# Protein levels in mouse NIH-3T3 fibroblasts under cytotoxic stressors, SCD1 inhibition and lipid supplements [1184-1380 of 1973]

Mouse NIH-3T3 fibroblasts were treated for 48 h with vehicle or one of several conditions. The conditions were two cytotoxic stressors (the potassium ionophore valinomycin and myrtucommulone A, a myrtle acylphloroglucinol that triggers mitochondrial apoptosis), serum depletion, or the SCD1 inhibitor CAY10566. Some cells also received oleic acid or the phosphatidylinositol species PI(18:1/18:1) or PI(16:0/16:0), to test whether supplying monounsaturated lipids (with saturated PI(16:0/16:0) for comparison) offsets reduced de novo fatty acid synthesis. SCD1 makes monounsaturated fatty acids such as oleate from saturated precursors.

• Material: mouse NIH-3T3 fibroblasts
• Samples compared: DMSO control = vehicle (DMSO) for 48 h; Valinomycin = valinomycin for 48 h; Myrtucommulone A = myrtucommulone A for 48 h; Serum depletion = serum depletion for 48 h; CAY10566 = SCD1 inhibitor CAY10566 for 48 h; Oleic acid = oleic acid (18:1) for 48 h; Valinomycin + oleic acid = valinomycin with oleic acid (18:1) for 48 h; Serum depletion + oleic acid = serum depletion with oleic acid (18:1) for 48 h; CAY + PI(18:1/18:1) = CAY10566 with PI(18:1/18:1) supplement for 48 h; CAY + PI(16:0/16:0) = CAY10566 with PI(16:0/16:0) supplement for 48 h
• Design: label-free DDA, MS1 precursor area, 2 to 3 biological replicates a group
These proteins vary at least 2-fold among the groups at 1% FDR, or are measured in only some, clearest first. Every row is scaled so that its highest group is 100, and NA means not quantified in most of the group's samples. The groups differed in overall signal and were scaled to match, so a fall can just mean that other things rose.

gene	description	DMSO control	Valinomycin	Myrtucommulone A	Serum depletion	CAY10566	Oleic acid	Valinomycin + oleic acid	Serum depletion + oleic acid	CAY + PI(18:1/18:1)	CAY + PI(16:0/16:0)
Arl2	ADP-ribosylation factor-like protein 2	55	51	52	100	NA	66	NA	99	60	27
Ap3d1	AP-3 complex subunit delta-1	51	19	100	62	39	75	20	41	48	32
Stt3b	Dolichyl-diphosphooligosaccharide--protein glycosyltransferase subunit STT3B	100	75	51	43	31	70	57	51	80	94
Psmb3	Proteasome subunit beta type-3	64	95	100	59	80	56	25	41	44	83
Sugt1	Protein SGT1 homolog	59	57	28	45	57	100	76	59	54	56
Faf1	FAS-associated factor 1	54	34	74	63	100	86	51	92	83	44
Prmt5	Protein arginine N-methyltransferase 5	78	89	41	34	58	100	98	73	31	85
Tyms	Thymidylate synthase	82	46	NA	24	39	NA	NA	26	36	100
Macroh2a2	Core histone macro-H2A.2	43	29	NA	70	29	51	NA	100	33	23
Nif3l1	NIF3-like protein 1	73	85	NA	34	38	43	34	82	100	50
Atrx	Transcriptional regulator ATRX	100	34	NA	68	19	24	NA	52	NA	85
Ddx39b	Spliceosome RNA helicase Ddx39b	70	62	50	57	97	47	76	87	100	89
Hnrnpdl	Heterogeneous nuclear ribonucleoprotein D-like	47	100	51	81	86	35	61	28	55	75
Arhgap1	Rho GTPase-activating protein 1	72	37	50	80	39	59	44	100	61	52
Rbm25	RNA-binding protein 25	65	74	45	94	97	36	81	44	100	41
Anxa11	Annexin A11	36	81	100	94	36	53	71	38	43	53
Atp6v1d	V-type proton ATPase subunit D	29	84	48	75	45	43	NA	100	98	36
Ttc1	Tetratricopeptide repeat protein 1	23	NA	NA	NA	29	100	NA	25	39	51
Mtatp8	ATP synthase F(0) complex subunit 8	75	39	57	78	76	100	47	84	84	68
Ssrp1	FACT complex subunit SSRP1	75	61	78	87	100	46	NA	29	81	58
Skp1	S-phase kinase-associated protein 1	75	53	59	91	55	100	31	79	84	69
Trappc3	Trafficking protein particle complex subunit 3	40	NA	NA	28	35	87	NA	100	32	NA
Psme3	Proteasome activator complex subunit 3	85	70	51	67	94	76	44	51	100	62
Ralb	Ras-related protein Ral-B	66	53	NA	43	NA	NA	NA	42	25	100
Snrpe	Small nuclear ribonucleoprotein E	56	87	85	50	70	67	100	59	42	52
Mybbp1a	Myb-binding protein 1A	73	98	71	48	96	45	94	47	100	93
Cfl2	Cofilin-2	50	100	90	50	44	65	99	67	42	36
Mars1	Methionine--tRNA ligase, cytoplasmic	59	93	100	64	56	36	88	51	72	56
Lrrc59	Leucine-rich repeat-containing protein 59	47	87	54	45	52	60	100	60	51	44
Flnc	Filamin-C	47	100	69	50	46	41	69	56	57	43
Larp4b	La-related protein 4B	58	NA	55	37	34	37	100	25	17	NA
Reps1	RalBP1-associated Eps domain-containing protein 1	27	NA	NA	20	NA	100	NA	28	24	29
Mpp1	55 kDa erythrocyte membrane protein	100	NA	NA	100	35	NA	NA	61	22	NA
Lzic	Protein LZIC	NA	100	NA	39	61	NA	NA	44	41	15
Khdc4	KH homology domain-containing protein 4	NA	23	NA	NA	NA	NA	100	NA	NA	NA
Mak16	Protein MAK16 homolog	75	NA	NA	65	73	NA	NA	47	100	27
Pgm2	Phosphopentomutase	82	87	NA	26	100	99	NA	86	97	89
Ufc1	Ubiquitin-fold modifier-conjugating enzyme 1	100	42	47	32	64	52	51	52	47	40
Nectin2	Nectin-2	67	27	36	49	NA	100	NA	NA	NA	32
Aldh6a1	Methylmalonate-semialdehyde/malonate-semialdehyde dehydrogenase [acylating], mitochondrial	22	NA	NA	100	NA	63	NA	56	NA	23
Cdc42bpb	Serine/threonine-protein kinase MRCK beta	39	42	48	100	82	82	29	80	63	76
Arhgdib	Rho GDP-dissociation inhibitor 2	69	78	65	57	31	33	100	39	39	68
Strip1	Striatin-interacting protein 1	51	28	NA	43	100	65	64	58	52	90
Rab23	Ras-related protein Rab-23	36	100	NA	47	NA	NA	45	18	49	15
Sox9	Transcription factor SOX-9	35	27	50	NA	83	19	100	NA	38	78
Tcerg1	Transcription elongation regulator 1	61	62	58	88	100	30	70	84	78	68
Csk	Tyrosine-protein kinase CSK	55	32	24	42	36	41	39	100	32	44
Zfp36l2	mRNA decay activator protein ZFP36L2	20	52	NA	48	100	78	NA	41	34	34
Dpysl3	Dihydropyrimidinase-related protein 3	46	92	77	47	100	57	86	64	81	97
Fip1l1	Pre-mRNA 3'-end-processing factor FIP1	66	39	42	56	100	49	38	41	73	73
Psmd1	26S proteasome non-ATPase regulatory subunit 1	92	45	71	85	48	55	36	81	83	100
Hnrnpab	Heterogeneous nuclear ribonucleoprotein A/B	50	87	76	46	100	51	69	38	67	72
Pgd	6-phosphogluconate dehydrogenase, decarboxylating	68	47	100	88	83	76	46	89	78	73
Nup88	Nuclear pore complex protein Nup88	82	90	100	39	NA	40	NA	51	33	67
Wipf1	WAS/WASL-interacting protein family member 1	60	48	48	93	66	99	100	68	61	41
Fam3c	Protein FAM3C	47	32	39	74	35	NA	NA	100	NA	NA
Ppp6r1	Serine/threonine-protein phosphatase 6 regulatory subunit 1	66	47	31	57	100	92	37	71	51	36
Hdhd2	Haloacid dehalogenase-like hydrolase domain-containing protein 2	43	43	NA	NA	49	NA	NA	74	100	20
Ythdf3	YTH domain-containing family protein 3	100	44	NA	50	19	61	18	49	53	36
Prdx2	Peroxiredoxin-2	68	45	78	78	62	40	60	100	62	81
Ntpcr	Cancer-related nucleoside-triphosphatase homolog	62	53	55	32	55	20	45	87	93	100
Prps1	Ribose-phosphate pyrophosphokinase 1	68	NA	100	43	41	60	67	32	83	80
Vapb	Vesicle-associated membrane protein-associated protein B	62	74	57	85	42	74	84	100	80	38
Ecpas	Proteasome adapter and scaffold protein ECM29	72	64	37	81	46	43	72	80	100	80
Tmsb10	Thymosin beta-10	75	35	43	40	69	100	33	44	49	49
Mrto4	mRNA turnover protein 4 homolog	93	71	NA	48	83	28	100	43	68	92
Stip1	Stress-induced-phosphoprotein 1	45	83	100	41	76	39	91	50	46	56
Srp19	Signal recognition particle 19 kDa protein	85	83	33	33	91	65	60	72	100	84
Eif3k	Eukaryotic translation initiation factor 3 subunit K	100	62	54	77	42	97	80	80	49	53
Tbl3	Transducin beta-like protein 3	27	80	NA	65	NA	NA	NA	NA	66	100
Cwc27	Spliceosome-associated protein CWC27 homolog	NA	NA	NA	100	NA	NA	NA	NA	21	NA
Fam110c	Protein FAM110C	NA	90	NA	NA	100	NA	26	NA	47	68
Gnpnat1	Glucosamine 6-phosphate N-acetyltransferase	13	46	97	13	46	22	100	NA	18	59
Tars1	Threonine--tRNA ligase 1, cytoplasmic	62	69	100	51	78	50	74	63	91	84
Akr1a1	Aldo-keto reductase family 1 member A1	55	78	100	50	66	53	78	72	65	68
Snrnp70	U1 small nuclear ribonucleoprotein 70 kDa	47	58	72	62	100	63	34	51	58	65
Tom1l2	TOM1-like protein 2	89	42	NA	84	NA	NA	NA	34	100	32
Ppid	Peptidyl-prolyl cis-trans isomerase D	58	100	50	45	60	66	100	63	90	90
Hsp90aa1	Heat shock protein HSP 90-alpha	59	89	92	49	78	54	100	52	70	69
Apmap	Adipocyte plasma membrane-associated protein	68	NA	100	NA	NA	85	NA	81	33	44
Prkaca	cAMP-dependent protein kinase catalytic subunit alpha	100	NA	NA	70	NA	NA	NA	26	NA	NA
Pdia4	Protein disulfide-isomerase A4	61	45	100	51	74	57	67	80	76	69
Myo1c	Unconventional myosin-Ic	83	89	68	93	41	61	79	100	51	57
Srsf7	Serine/arginine-rich splicing factor 7	47	79	94	49	83	59	100	35	56	51
Ppil4	Peptidyl-prolyl cis-trans isomerase-like 4	83	NA	NA	45	NA	100	NA	19	90	NA
Ppwd1	Peptidylprolyl isomerase domain and WD repeat-containing protein 1	38	65	93	26	79	43	100	32	39	31
Nop2	28S rRNA (cytosine-C(5))-methyltransferase	74	100	43	53	72	67	91	52	82	86
Acap2	Arf-GAP with coiled-coil, ANK repeat and PH domain-containing protein 2	100	56	NA	53	NA	NA	30	25	NA	70
Xpo5	Exportin-5	43	26	45	49	57	38	55	53	84	100
Ndufv1	NADH dehydrogenase [ubiquinone] flavoprotein 1, mitochondrial	80	NA	NA	100	38	NA	NA	23	52	24
Msto1	Protein misato homolog 1	41	34	39	65	62	100	55	61	95	29
Gspt1	Eukaryotic peptide chain release factor GTP-binding subunit ERF3A	64	78	66	48	60	71	100	61	72	85
Serpinb6	Serpin B6	50	82	100	56	55	42	66	59	54	48
Rabggta	Geranylgeranyl transferase type-2 subunit alpha	25	100	NA	30	33	NA	NA	36	58	NA
Akap12	A-kinase anchor protein 12	NA	NA	NA	17	NA	32	NA	100	NA	NA
Peak1	Inactive tyrosine-protein kinase PEAK1	62	51	18	44	64	59	23	54	33	100
Inpp1	Inositol polyphosphate 1-phosphatase	20	56	44	NA	NA	NA	NA	41	NA	100
Ythdf2	YTH domain-containing family protein 2	45	NA	62	32	100	NA	64	NA	NA	32
Rnf40	E3 ubiquitin-protein ligase BRE1B	18	20	NA	31	NA	25	21	19	18	100
Esf1	ESF1 homolog	24	53	NA	20	28	100	25	66	67	73
Grb14	Growth factor receptor-bound protein 14	50	NA	NA	25	NA	NA	NA	NA	NA	100
Prdx6	Peroxiredoxin-6	46	100	61	51	62	62	80	52	59	65
Fam241a	Uncharacterized protein FAM241A	11	46	78	NA	26	29	100	NA	21	27
Sae1	SUMO-activating enzyme subunit 1	77	38	37	61	59	74	41	66	100	78
Skic8	Superkiller complex protein 8	93	68	29	100	46	NA	39	54	50	87
Gfus	GDP-L-fucose synthase	41	100	90	57	58	50	78	55	31	59
Cryz	Quinone oxidoreductase	55	100	NA	26	92	NA	NA	74	56	80
Dkc1	H/ACA ribonucleoprotein complex subunit DKC1	64	73	91	56	71	41	100	69	74	63
Copb2	Coatomer subunit beta'	34	40	100	64	33	34	57	49	40	41
Ecsit	Evolutionarily conserved signaling intermediate in Toll pathway, mitochondrial	20	46	100	NA	NA	NA	NA	NA	29	37
Clip2	CAP-Gly domain-containing linker protein 2	64	NA	NA	92	93	90	NA	100	24	27
Fkbp11	Peptidyl-prolyl cis-trans isomerase FKBP11	40	56	88	61	37	100	71	53	42	35
Gtpbp1	GTP-binding protein 1	NA	NA	NA	100	NA	NA	NA	NA	60	23
Cherp	Calcium homeostasis endoplasmic reticulum protein	54	37	55	37	100	97	NA	87	50	59
Farsa	Phenylalanine--tRNA ligase alpha subunit	78	100	83	83	47	57	59	85	34	53
Ahsa1	Activator of 90 kDa heat shock protein ATPase homolog 1	61	91	55	43	69	51	100	47	62	61
Csnk2a2	Casein kinase II subunit alpha'	39	72	71	35	30	NA	100	23	49	29
Adk	Adenosine kinase	96	33	51	67	46	38	55	100	46	36
Nudt5	ADP-sugar pyrophosphatase	78	87	100	64	63	39	72	71	71	77
Notch2	Neurogenic locus notch homolog protein 2	100	21	NA	65	NA	NA	NA	21	22	NA
Ccnt1	Cyclin-T1	26	NA	100	22	NA	35	NA	60	NA	NA
Eef1d	Elongation factor 1-delta	55	92	78	46	82	69	100	60	63	65
Lsm2	U6 snRNA-associated Sm-like protein LSm2	49	67	100	98	75	63	35	64	67	31
Czib	CXXC motif containing zinc binding protein	32	46	NA	23	100	NA	43	33	84	52
Nedd4	E3 ubiquitin-protein ligase NEDD4	100	67	44	61	75	96	69	81	76	80
Hspa1a	Heat shock 70 kDa protein 1A	88	27	93	100	24	25	NA	61	32	39
Parp4	Protein mono-ADP-ribosyltransferase PARP4	35	NA	100	14	NA	18	34	42	NA	30
Nol10	Nucleolar protein 10	100	59	39	38	66	NA	NA	22	24	27
Exosc10	Exosome complex component 10	100	30	32	55	NA	32	73	49	70	68
Ppig	Peptidyl-prolyl cis-trans isomerase G	78	41	48	62	99	100	69	42	64	33
Rps5	Small ribosomal subunit protein uS7	51	100	76	37	42	37	81	37	41	50
Hyou1	Hypoxia up-regulated protein 1	60	88	100	65	71	41	65	51	71	85
Vamp3	Vesicle-associated membrane protein 3	92	26	54	74	61	66	100	98	84	76
Pnpt1	Polyribonucleotide nucleotidyltransferase 1, mitochondrial	63	NA	NA	95	NA	90	NA	100	54	33
Cers2	Ceramide synthase 2	52	29	100	40	36	56	67	40	40	67
Apip	Methylthioribulose-1-phosphate dehydratase	81	44	NA	37	38	58	51	100	91	79
Wasl	Actin nucleation-promoting factor WASL	59	60	41	77	68	53	35	100	31	69
Nmt2	Glycylpeptide N-tetradecanoyltransferase 2	54	93	72	46	93	49	100	45	73	78
Nasp	Nuclear autoantigenic sperm protein	68	80	57	54	100	43	86	47	75	99
Sar1a	Small COPII coat GTPase SAR1A	100	NA	NA	44	NA	NA	NA	27	53	52
Prpsap1	Phosphoribosyl pyrophosphate synthase-associated protein 1	54	100	59	45	57	60	98	55	67	55
Qki	KH domain-containing RNA-binding protein QKI	77	47	48	84	77	100	72	73	48	75
Rrbp1	Ribosome-binding protein 1	89	74	93	90	47	86	100	93	70	57
Rcc1	Regulator of chromosome condensation	51	100	51	64	92	63	92	48	79	91
Mthfd2	Bifunctional methylenetetrahydrofolate dehydrogenase/cyclohydrolase, mitochondrial	86	39	43	62	93	82	46	44	100	93
Cdk11b	Cyclin-dependent kinase 11B	53	29	43	83	30	63	NA	87	36	100
Ncl	Nucleolin	56	95	97	53	100	50	96	53	78	83
Sdf2	Stromal cell-derived factor 2	41	83	98	100	50	65	68	100	40	39
Nufip2	FMR1-interacting protein NUFIP2	76	72	51	65	76	100	86	33	81	69
Grb10	Growth factor receptor-bound protein 10	67	100	80	48	51	81	98	50	51	69
Ric8a	Chaperone Ric-8A	61	81	36	21	43	NA	31	27	100	18
Gigyf2	GRB10-interacting GYF protein 2	50	88	100	40	NA	34	71	28	31	29
Slc25a1	Tricarboxylate transport protein, mitochondrial	46	NA	NA	100	33	NA	NA	37	56	19
Bsg	Basigin	63	51	50	48	100	65	56	48	70	92
Clptm1	Putative lipid scramblase CLPTM1	51	81	43	87	30	100	NA	40	35	67
Acads	Short-chain specific acyl-CoA dehydrogenase, mitochondrial	31	NA	NA	42	NA	58	NA	100	NA	49
Eif4e	Eukaryotic translation initiation factor 4E	63	100	95	73	78	39	78	78	77	62
Apool	MICOS complex subunit Mic27	39	NA	NA	100	NA	48	NA	45	44	22
Hmox2	Heme oxygenase 2	79	38	NA	86	35	62	41	100	67	62
Plaa	Phospholipase A-2-activating protein	64	96	39	98	73	54	93	78	78	100
Pdap1	28 kDa heat- and acid-stable phosphoprotein	48	81	86	37	94	77	100	51	63	66
Sco2	Protein SCO2 homolog, mitochondrial	92	NA	31	95	49	NA	NA	80	55	100
Efhd2	EF-hand domain-containing protein D2	46	48	52	79	100	34	38	37	47	40
Frg1	Protein FRG1	59	NA	NA	36	57	41	NA	43	100	92
Lztfl1	Leucine zipper transcription factor-like protein 1	NA	NA	NA	24	NA	NA	NA	NA	NA	100
Rae1	mRNA export factor	32	28	38	57	75	90	45	69	100	47
Rbpms	RNA-binding protein with multiple splicing	40	72	37	100	62	86	91	81	48	83
Fdps	Farnesyl pyrophosphate synthase	46	32	69	100	66	38	51	58	94	63
Faf2	FAS-associated factor 2	92	83	52	100	NA	31	52	38	46	68
Kpna6	Importin subunit alpha-7	45	72	46	95	44	100	56	61	32	38
Thumpd3	tRNA (guanine(6)-N(2))-methyltransferase THUMP3	33	NA	42	71	69	59	49	99	100	25
Atp5f1d	ATP synthase F(1) complex subunit delta, mitochondrial	71	64	42	91	100	99	71	80	69	77
Trip6	Thyroid receptor-interacting protein 6	31	71	NA	67	49	73	34	100	40	93
Septin10	Septin-10	88	NA	NA	75	56	100	63	34	NA	NA
Tut1	Speckle targeted PIP5K1A-regulated poly(A) polymerase	28	46	NA	34	NA	NA	NA	NA	67	100
Ppm1b	Protein phosphatase 1B	64	36	44	26	83	100	38	98	34	86
Ruvbl1	RuvB-like 1	52	47	100	60	84	54	67	55	67	64
Smarca5	SWI/SNF-related matrix-associated actin-dependent regulator of chromatin subfamily A member 5	100	41	37	93	89	79	61	67	94	87
Gnai3	Guanine nucleotide-binding protein G(i) subunit alpha-3	38	NA	100	68	NA	32	29	NA	NA	36
Akr1b8	Aldose reductase-related protein 2	39	74	70	81	64	59	100	54	84	78
Tsen34	tRNA-splicing endonuclease subunit Sen34	NA	NA	NA	100	40	75	NA	23	28	85
Cse1l	Exportin-2	89	82	62	70	85	100	74	49	76	87
Armc1	Armadillo repeat-containing protein 1	58	77	69	43	NA	100	87	96	63	39
Eif3l	Eukaryotic translation initiation factor 3 subunit L	60	100	45	67	47	42	44	62	59	94
Phf23	PHD finger protein 23	95	45	NA	59	100	28	NA	74	70	65
Rps23	Small ribosomal subunit protein uS12	67	100	93	54	59	58	96	40	49	81
Rpl9	Large ribosomal subunit protein uL6	95	73	61	67	46	82	99	48	90	100
Nrbf2	Nuclear receptor-binding factor 2	88	41	48	50	87	100	37	57	56	53
Myo1e	Unconventional myosin-Ie	48	94	62	42	56	67	100	57	71	33
Pfkm	ATP-dependent 6-phosphofructokinase, muscle type	51	NA	18	67	59	NA	44	100	20	NA
Oat	Ornithine aminotransferase, mitochondrial	100	49	46	94	100	78	54	97	95	87
Rbp1	Retinol-binding protein 1	33	NA	NA	59	45	45	51	100	89	89
Ppp1r8	Nuclear inhibitor of protein phosphatase 1	47	51	24	100	62	NA	NA	34	33	33
Trmt5	tRNA (guanine(37)-N(1))-methyltransferase	75	NA	NA	43	100	59	49	73	34	31
Bysl	Bystin	94	34	78	77	80	94	67	74	100	71
Mtfr1l	Mitochondrial fission regulator 1-like	58	NA	NA	39	NA	79	NA	100	25	NA
Mphosph10	U3 small nucleolar ribonucleoprotein protein MPP10	64	100	NA	51	78	65	34	47	69	31